Polar metabolites in stool of Bangladeshi infants from birth to two years (HILIC negative mode)

Infants in a peri-urban community of Dhaka, Bangladesh, gave stool samples at birth and at scheduled visits up to two years of age. Polar acidic metabolites, including short-chain fatty acids, organic acids and bile acids, were measured by hydrophilic interaction LC-MS in negative ion mode. Gut bacteria make short-chain fatty acids by fermenting fibre, and they also deconjugate bile acids secreted by the liver.

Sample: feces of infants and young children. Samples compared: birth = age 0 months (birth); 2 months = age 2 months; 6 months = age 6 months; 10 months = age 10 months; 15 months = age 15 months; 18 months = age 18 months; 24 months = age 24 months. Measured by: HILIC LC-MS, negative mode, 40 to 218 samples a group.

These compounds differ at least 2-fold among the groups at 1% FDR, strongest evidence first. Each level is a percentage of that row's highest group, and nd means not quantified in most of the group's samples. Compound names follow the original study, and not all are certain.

Compound	birth	2 months	6 months	10 months	15 months	18 months	24 months
3-(3-Hydroxyphenyl)propionic acid	<1	<1	<1	7	36	55	100
Gentisic acid	<1	<1	2	19	43	70	100
Citric acid or Isocitric acid	3	100	7	1	<1	<1	<1
Aconitic acid	4	100	9	1	1	1	<1
Indole-3-propionic acid	2	1	2	5	75	72	100
Butyric acid	1	3	4	38	69	88	100
Glycodeoxycholic acid or Glycochenodeoxycholic acid	40	1	3	7	28	44	100
Hypoxanthine	1	15	23	38	62	87	100
Homovanillic acid	1	100	98	39	7	5	4
Guanosine	12	2	4	18	45	56	100
Indolelactic acid	5	100	99	34	6	4	2
Valeric acid or Methylbutyric acid or Isovaleric acid	2	3	5	31	75	92	100
3-Methyladipic acid or Pimelic acid	5	5	8	16	35	62	100
Uracil	5	27	31	44	69	86	100
Sorbitol	47	100	83	23	7	6	5
Pyruvic acid	14	100	30	9	6	6	5
Nicotinic acid	5	16	21	40	67	82	100
Glycocholic acid	100	1	2	4	6	8	9
Xanthine	6	31	39	47	63	79	100
Chenodeoxycholic acid or Deoxycholic acid	6	27	37	43	65	80	100
Pantothenic acid	6	10	16	37	81	100	96
Propionic acid	7	49	46	60	75	91	100
Mesaconic acid	7	100	83	50	30	28	23
4-Pyridoxic acid	9	8	27	52	73	84	100
4-Hydroxymandelic acid or Homogentisic acid	9	10	22	51	67	93	100
Oxalic acid	10	9	19	35	58	70	100
2-Hydroxyglutaric acid	11	100	71	45	24	22	19
Quinic acid	11	27	56	89	100	95	100
Taurodeoxycholic acid or Taurochenodeoxycholic acid	100	2	3	3	6	7	11
N-Acetylglutamic acid	12	100	89	59	52	50	39
Xanthurenic acid	14	13	31	47	73	92	100
3-Methyl-2-oxovaleric acid or 4-Methyl-2-oxovaleric acid	8	100	79	45	39	36	32
Threitol	16	100	92	80	51	56	13
Thymine	16	30	44	60	70	85	100
Adipic acid or Methylglutaric acid	20	21	26	41	64	79	100
Lactic acid	15	100	81	27	9	8	12
Glucuronic acid	100	37	34	25	16	15	12
Taurocholic acid	100	3	3	2	2	3	2
2-Oxoisovaleric acid	17	100	72	43	40	38	37
Malonic acid	29	27	44	100	82	91	88
Uridine	24	11	15	24	39	51	100
Adenine	5	100	94	67	52	51	72
Adonitol or Arabitol	39	81	100	65	33	25	14
Erythronic acid or Threonic acid	25	100	89	84	54	48	33
2-Aminobutyric acid	9	44	90	100	90	92	66
2-Aminoadipic acid	17	73	80	100	93	93	83
Orotic acid	10	63	100	79	94	90	72
Glutamic acid	18	100	85	82	95	98	86
Quinolinic acid	100	20	20	17	18	20	21
1-Methyluric acid	100	77	45	25	30	31	21
Vanillylmandelic acid	33	32	73	85	80	85	100
2-Hydroxy-3-methylvaleric acid or Hydroxyisocaproic acid	13	59	100	98	46	44	55
Guanine	10	100	78	40	36	41	46
Tartaric acid	100	12	20	13	10	9	8
Succinic acid or Methylmalonic acid	30	82	100	86	47	39	40
Pseudouridine	32	100	72	48	54	67	83

Citric and aconitic acid peak sharply at 2 months, and so does indolelactic acid, a product of milk-adapted bifidobacteria. Butyric, propionic and branched or straight valeric acids rise with age, and indole-3-propionic acid climbs from 15 months. Glycocholic acid and the taurine conjugates of deoxycholic or chenodeoxycholic acid are highest at birth, before the microbiota can deconjugate them, whereas glycodeoxycholic or glycochenodeoxycholic acid is highest at 24 months.